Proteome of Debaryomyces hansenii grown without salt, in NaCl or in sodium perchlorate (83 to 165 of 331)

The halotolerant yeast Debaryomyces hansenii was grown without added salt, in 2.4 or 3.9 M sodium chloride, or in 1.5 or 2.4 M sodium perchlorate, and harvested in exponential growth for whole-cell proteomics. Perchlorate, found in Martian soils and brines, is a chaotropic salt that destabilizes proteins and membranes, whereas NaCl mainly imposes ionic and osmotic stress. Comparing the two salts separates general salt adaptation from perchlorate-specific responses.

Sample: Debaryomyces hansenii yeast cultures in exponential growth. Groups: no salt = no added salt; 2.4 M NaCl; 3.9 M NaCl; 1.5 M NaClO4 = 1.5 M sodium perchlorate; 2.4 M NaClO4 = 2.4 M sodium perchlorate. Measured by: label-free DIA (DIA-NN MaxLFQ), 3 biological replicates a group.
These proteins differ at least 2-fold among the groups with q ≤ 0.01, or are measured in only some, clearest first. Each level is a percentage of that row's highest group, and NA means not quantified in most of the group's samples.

DEHA2A04532p (DEHA2A04532g): no salt = 100, 2.4 M NaCl = 65, 3.9 M NaCl = 35, 1.5 M NaClO4 = 71, 2.4 M NaClO4 = 44; DEHA2D03388p (DEHA2D03388g): no salt = 63, 2.4 M NaCl = 30, 3.9 M NaCl = 100, 1.5 M NaClO4 = 14, 2.4 M NaClO4 = 85; Glycerol-3-phosphate dehydrogenase (DEHA2F09372g): no salt = 25, 2.4 M NaCl = 33, 3.9 M NaCl = 45, 1.5 M NaClO4 = 36, 2.4 M NaClO4 = 100; Nucleolar GTP-binding protein 2 (DEHA2E01474g): no salt = 100, 2.4 M NaCl = 58, 3.9 M NaCl = 33, 1.5 M NaClO4 = 65, 2.4 M NaClO4 = 41; DEHA2E02024p (DEHA2E02024g): no salt = 25, 2.4 M NaCl = 47, 3.9 M NaCl = 91, 1.5 M NaClO4 = 54, 2.4 M NaClO4 = 100; Glycine cleavage system P protein (DEHA2F03806g): no salt = 31, 2.4 M NaCl = 57, 3.9 M NaCl = 97, 1.5 M NaClO4 = 46, 2.4 M NaClO4 = 100; Isocitrate dehydrogenase (DEHA2E22748g): no salt = 24, 2.4 M NaCl = 51, 3.9 M NaCl = 74, 1.5 M NaClO4 = 46, 2.4 M NaClO4 = 100; Acyl-CoA desaturase (DEHA2F03872g): no salt = 100, 2.4 M NaCl = 66, 3.9 M NaCl = 28, 1.5 M NaClO4 = 66, 2.4 M NaClO4 = 41; Succinate-semialdehyde dehydrogenase (DEHA2B06556g): no salt = 28, 2.4 M NaCl = 71, 3.9 M NaCl = 90, 1.5 M NaClO4 = 50, 2.4 M NaClO4 = 100; DEHA2B09768p (DEHA2B09768g): no salt = NA, 2.4 M NaCl = 41, 3.9 M NaCl = NA, 1.5 M NaClO4 = 100, 2.4 M NaClO4 = 15; DEHA2G09372p (DEHA2G09372g): no salt = 37, 2.4 M NaCl = 45, 3.9 M NaCl = 100, 1.5 M NaClO4 = 39, 2.4 M NaClO4 = 60; Mitochondrial thiamine pyrophosphate carrier 1 (DEHA2D02970g): no salt = 24, 2.4 M NaCl = 48, 3.9 M NaCl = 81, 1.5 M NaClO4 = 100, 2.4 M NaClO4 = 39; Leukotriene A(4) hydrolase (DEHA2G15400g): no salt = 100, 2.4 M NaCl = 48, 3.9 M NaCl = 32, 1.5 M NaClO4 = 47, 2.4 M NaClO4 = 40; Sterol 24-C-methyltransferase (ERG6): no salt = 100, 2.4 M NaCl = 64, 3.9 M NaCl = 36, 1.5 M NaClO4 = 78, 2.4 M NaClO4 = 63; DEHA2E04642p (DEHA2E04642g): no salt = 100, 2.4 M NaCl = 32, 3.9 M NaCl = 22, 1.5 M NaClO4 = 42, 2.4 M NaClO4 = 16; Methylthioribulose-1-phosphate dehydratase (MDE1): no salt = 36, 2.4 M NaCl = 69, 3.9 M NaCl = 100, 1.5 M NaClO4 = 66, 2.4 M NaClO4 = 86.
Sulfate adenylyltransferase (MET3): no salt = 35, 2.4 M NaCl = 65, 3.9 M NaCl = 78, 1.5 M NaClO4 = 100, 2.4 M NaClO4 = 65; Glycerol-3-phosphate dehydrogenase (DEHA2E08140g): no salt = 35, 2.4 M NaCl = 45, 3.9 M NaCl = 73, 1.5 M NaClO4 = 58, 2.4 M NaClO4 = 100; Cystathionine beta-synthase (DEHA2C14586g): no salt = 100, 2.4 M NaCl = 49, 3.9 M NaCl = 38, 1.5 M NaClO4 = 58, 2.4 M NaClO4 = 62; DEHA2C03630p (DEHA2C03630g): no salt = 34, 2.4 M NaCl = 77, 3.9 M NaCl = 63, 1.5 M NaClO4 = 100, 2.4 M NaClO4 = 96; Isocitrate lyase (ICL1): no salt = 25, 2.4 M NaCl = 39, 3.9 M NaCl = 100, 1.5 M NaClO4 = 27, 2.4 M NaClO4 = 83; DEHA2D15180p (DEHA2D15180g): no salt = 24, 2.4 M NaCl = 35, 3.9 M NaCl = 44, 1.5 M NaClO4 = 59, 2.4 M NaClO4 = 100; Diphthine methyl ester synthase (DPH5): no salt = 100, 2.4 M NaCl = 59, 3.9 M NaCl = 39, 1.5 M NaClO4 = 69, 2.4 M NaClO4 = 43; DEHA2E08910p (DEHA2E08910g): no salt = 35, 2.4 M NaCl = 72, 3.9 M NaCl = 100, 1.5 M NaClO4 = 55, 2.4 M NaClO4 = 66; Pyridoxal 5'-phosphate synthase (glutamine hydrolyzing) (DEHA2F01364g): no salt = 50, 2.4 M NaCl = 28, 3.9 M NaCl = 40, 1.5 M NaClO4 = 68, 2.4 M NaClO4 = 100; Arginase (DEHA2G24706g): no salt = 100, 2.4 M NaCl = 35, 3.9 M NaCl = 61, 1.5 M NaClO4 = 32, 2.4 M NaClO4 = 78; Assimilatory sulfite reductase (NADPH) (DEHA2F04972g): no salt = 50, 2.4 M NaCl = 64, 3.9 M NaCl = 40, 1.5 M NaClO4 = 100, 2.4 M NaClO4 = 44; DEHA2F02926p (DEHA2F02926g): no salt = 41, 2.4 M NaCl = 69, 3.9 M NaCl = 100, 1.5 M NaClO4 = 40, 2.4 M NaClO4 = 62; Malate dehydrogenase (DEHA2B02596g): no salt = 40, 2.4 M NaCl = 58, 3.9 M NaCl = 100, 1.5 M NaClO4 = 42, 2.4 M NaClO4 = 80; DEHA2B06490p (DEHA2B06490g): no salt = 43, 2.4 M NaCl = 22, 3.9 M NaCl = 100, 1.5 M NaClO4 = 25, 2.4 M NaClO4 = 57; DEHA2F16412p (DEHA2F16412g): no salt = NA, 2.4 M NaCl = NA, 3.9 M NaCl = NA, 1.5 M NaClO4 = 100, 2.4 M NaClO4 = 32; assimilatory sulfite reductase (NADPH) (DEHA2B15070g): no salt = 53, 2.4 M NaCl = 70, 3.9 M NaCl = 39, 1.5 M NaClO4 = 100, 2.4 M NaClO4 = 44.
4-aminobutyrate aminotransferase (DEHA2C16324g): no salt = 22, 2.4 M NaCl = 47, 3.9 M NaCl = 100, 1.5 M NaClO4 = 33, 2.4 M NaClO4 = 36; Galactokinase (DEHA2C02486g): no salt = 26, 2.4 M NaCl = 44, 3.9 M NaCl = 66, 1.5 M NaClO4 = 35, 2.4 M NaClO4 = 100; Nitric oxide dioxygenase (DEHA2G25014g): no salt = 100, 2.4 M NaCl = 46, 3.9 M NaCl = 20, 1.5 M NaClO4 = 47, 2.4 M NaClO4 = 29; Glycerol-3-phosphate dehydrogenase (DEHA2E08624g): no salt = 99, 2.4 M NaCl = 100, 3.9 M NaCl = 99, 1.5 M NaClO4 = 73, 2.4 M NaClO4 = 46; DEHA2F02970p (DEHA2F02970g): no salt = 31, 2.4 M NaCl = 50, 3.9 M NaCl = 100, 1.5 M NaClO4 = 41, 2.4 M NaClO4 = 80; DEHA2G19844p (DEHA2G19844g): no salt = 100, 2.4 M NaCl = 45, 3.9 M NaCl = 42, 1.5 M NaClO4 = 43, 2.4 M NaClO4 = 49; Beta-glucosidase (DEHA2G06534g): no salt = 22, 2.4 M NaCl = 50, 3.9 M NaCl = 100, 1.5 M NaClO4 = 27, 2.4 M NaClO4 = 19; Saccharopine dehydrogenase [NADP(+), L-glutamate-forming] (DEHA2F17424g): no salt = 45, 2.4 M NaCl = 94, 3.9 M NaCl = 100, 1.5 M NaClO4 = 83, 2.4 M NaClO4 = 56; Mitochondrial thiamine pyrophosphate carrier 1 (DEHA2B09240g): no salt = 40, 2.4 M NaCl = 68, 3.9 M NaCl = 100, 1.5 M NaClO4 = 51, 2.4 M NaClO4 = 55; DEHA2C14300p (DEHA2C14300g): no salt = 100, 2.4 M NaCl = 73, 3.9 M NaCl = 35, 1.5 M NaClO4 = 60, 2.4 M NaClO4 = 37; Homocitrate synthase (DEHA2F08514g): no salt = 83, 2.4 M NaCl = 75, 3.9 M NaCl = 53, 1.5 M NaClO4 = 100, 2.4 M NaClO4 = 42; DEHA2C09196p (DEHA2C09196g): no salt = 100, 2.4 M NaCl = 39, 3.9 M NaCl = 46, 1.5 M NaClO4 = 41, 2.4 M NaClO4 = 44; low-specificity L-threonine aldolase (DEHA2B14784g): no salt = 100, 2.4 M NaCl = 31, 3.9 M NaCl = 52, 1.5 M NaClO4 = NA, 2.4 M NaClO4 = 70; DEHA2D05434p (DEHA2D05434g): no salt = 32, 2.4 M NaCl = 58, 3.9 M NaCl = 93, 1.5 M NaClO4 = 37, 2.4 M NaClO4 = 100; Arginosuccinase (DEHA2C13662g): no salt = 46, 2.4 M NaCl = 97, 3.9 M NaCl = 83, 1.5 M NaClO4 = 100, 2.4 M NaClO4 = 53; Isocitrate dehydrogenase (DEHA2E10692g): no salt = 51, 2.4 M NaCl = 85, 3.9 M NaCl = 65, 1.5 M NaClO4 = 100, 2.4 M NaClO4 = 45.
Plasma membrane ATPase (DEHA2A08800g): no salt = 100, 2.4 M NaCl = 83, 3.9 M NaCl = 77, 1.5 M NaClO4 = 78, 2.4 M NaClO4 = 45; Ribosome biogenesis regulatory protein (DEHA2F09834g): no salt = 100, 2.4 M NaCl = 58, 3.9 M NaCl = 44, 1.5 M NaClO4 = 64, 2.4 M NaClO4 = 39; NADH:ubiquinone reductase (non-electrogenic) (DEHA2D07568g): no salt = 100, 2.4 M NaCl = 48, 3.9 M NaCl = 51, 1.5 M NaClO4 = 54, 2.4 M NaClO4 = 43; Acyl-coenzyme A oxidase (POX1): no salt = 24, 2.4 M NaCl = 41, 3.9 M NaCl = 100, 1.5 M NaClO4 = 36, 2.4 M NaClO4 = 73; Chitin synthase (DEHA2D03916g): no salt = 34, 2.4 M NaCl = 34, 3.9 M NaCl = 44, 1.5 M NaClO4 = 38, 2.4 M NaClO4 = 100; D-fructose-6-phosphate amidotransferase (DEHA2G02222g): no salt = 47, 2.4 M NaCl = 40, 3.9 M NaCl = 57, 1.5 M NaClO4 = 65, 2.4 M NaClO4 = 100; Alpha-glucosidase (DEHA2A13882g): no salt = 27, 2.4 M NaCl = 57, 3.9 M NaCl = 100, 1.5 M NaClO4 = 18, 2.4 M NaClO4 = 15; Ketol-acid reductoisomerase, mitochondrial (DEHA2F09570g): no salt = 53, 2.4 M NaCl = 72, 3.9 M NaCl = 51, 1.5 M NaClO4 = 100, 2.4 M NaClO4 = 39; Aspartate transaminase (DEHA2C05236g): no salt = 100, 2.4 M NaCl = 34, 3.9 M NaCl = 37, 1.5 M NaClO4 = 32, 2.4 M NaClO4 = 39; DEHA2E21120p (DEHA2E21120g): no salt = 100, 2.4 M NaCl = 67, 3.9 M NaCl = 38, 1.5 M NaClO4 = 64, 2.4 M NaClO4 = 40; Methyltransferase-like protein (DEHA2C02354g): no salt = 100, 2.4 M NaCl = 66, 3.9 M NaCl = 36, 1.5 M NaClO4 = 69, 2.4 M NaClO4 = 38; aspartyl aminopeptidase (DEHA2G14586g): no salt = 100, 2.4 M NaCl = 53, 3.9 M NaCl = 45, 1.5 M NaClO4 = 59, 2.4 M NaClO4 = 73; DEHA2D16984p (DEHA2D16984g): no salt = 40, 2.4 M NaCl = 62, 3.9 M NaCl = 100, 1.5 M NaClO4 = 60, 2.4 M NaClO4 = 76; DEHA2F18040p (DEHA2F18040g): no salt = 35, 2.4 M NaCl = 37, 3.9 M NaCl = 49, 1.5 M NaClO4 = 38, 2.4 M NaClO4 = 100; DEHA2C13596p (DEHA2C13596g): no salt = 100, 2.4 M NaCl = 59, 3.9 M NaCl = 41, 1.5 M NaClO4 = 62, 2.4 M NaClO4 = 41; DEHA2E22198p (DEHA2E22198g): no salt = 45, 2.4 M NaCl = 78, 3.9 M NaCl = 95, 1.5 M NaClO4 = 73, 2.4 M NaClO4 = 100.
DEHA2D15994p (DEHA2D15994g): no salt = 100, 2.4 M NaCl = 68, 3.9 M NaCl = 44, 1.5 M NaClO4 = 75, 2.4 M NaClO4 = 56; DEHA2E16346p (DEHA2E16346g): no salt = 30, 2.4 M NaCl = 60, 3.9 M NaCl = 100, 1.5 M NaClO4 = 48, 2.4 M NaClO4 = 45; DEHA2G19602p (DEHA2G19602g): no salt = 33, 2.4 M NaCl = 57, 3.9 M NaCl = 37, 1.5 M NaClO4 = 77, 2.4 M NaClO4 = 100; Found in mitochondrial proteome protein 38 (DEHA2C04070g): no salt = 100, 2.4 M NaCl = 78, 3.9 M NaCl = 38, 1.5 M NaClO4 = 75, 2.4 M NaClO4 = 56; DEHA2C04510p (DEHA2C04510g): no salt = 42, 2.4 M NaCl = 78, 3.9 M NaCl = 100, 1.5 M NaClO4 = 50, 2.4 M NaClO4 = 68; Fatty acid synthase subunit beta (DEHA2B08140g): no salt = 100, 2.4 M NaCl = 63, 3.9 M NaCl = 45, 1.5 M NaClO4 = 66, 2.4 M NaClO4 = 54; DEHA2D00990p (DEHA2D00990g): no salt = 35, 2.4 M NaCl = 42, 3.9 M NaCl = 100, 1.5 M NaClO4 = 44, 2.4 M NaClO4 = 75; Mitogen-activated protein kinase (DEHA2E18348g): no salt = 44, 2.4 M NaCl = 44, 3.9 M NaCl = 50, 1.5 M NaClO4 = 67, 2.4 M NaClO4 = 100; ATP-dependent RNA helicase HAS1 (HAS1): no salt = 100, 2.4 M NaCl = 68, 3.9 M NaCl = 49, 1.5 M NaClO4 = 66, 2.4 M NaClO4 = 53; DEHA2A04994p (DEHA2A04994g): no salt = 45, 2.4 M NaCl = 62, 3.9 M NaCl = 100, 1.5 M NaClO4 = 51, 2.4 M NaClO4 = 78; Acetylornithine aminotransferase, mitochondrial (ARG8): no salt = 30, 2.4 M NaCl = 70, 3.9 M NaCl = 69, 1.5 M NaClO4 = 100, 2.4 M NaClO4 = 53; Mitochondrial thiamine pyrophosphate carrier 1 (DEHA2F11880g): no salt = 80, 2.4 M NaCl = 71, 3.9 M NaCl = 51, 1.5 M NaClO4 = 100, 2.4 M NaClO4 = 47; Probable metalloprotease ARX1 (ARX1): no salt = 100, 2.4 M NaCl = 68, 3.9 M NaCl = 44, 1.5 M NaClO4 = 74, 2.4 M NaClO4 = 51; uracil phosphoribosyltransferase (DEHA2E09746g): no salt = 100, 2.4 M NaCl = 64, 3.9 M NaCl = 50, 1.5 M NaClO4 = 68, 2.4 M NaClO4 = 47; DEHA2E20834p (DEHA2E20834g): no salt = 42, 2.4 M NaCl = 75, 3.9 M NaCl = 100, 1.5 M NaClO4 = 52, 2.4 M NaClO4 = 59; DEHA2B14102p (DEHA2B14102g): no salt = 94, 2.4 M NaCl = 55, 3.9 M NaCl = 30, 1.5 M NaClO4 = 100, 2.4 M NaClO4 = 68.
ATP-dependent RNA helicase DRS1 (DRS1): no salt = 100, 2.4 M NaCl = 64, 3.9 M NaCl = 46, 1.5 M NaClO4 = 63, 2.4 M NaClO4 = 47; rRNA-processing protein EFG1 (EFG1): no salt = 100, 2.4 M NaCl = 61, 3.9 M NaCl = 33, 1.5 M NaClO4 = 57, 2.4 M NaClO4 = 44; DEHA2E07128p (DEHA2E07128g): no salt = 37, 2.4 M NaCl = 69, 3.9 M NaCl = 50, 1.5 M NaClO4 = 100, 2.4 M NaClO4 = 48.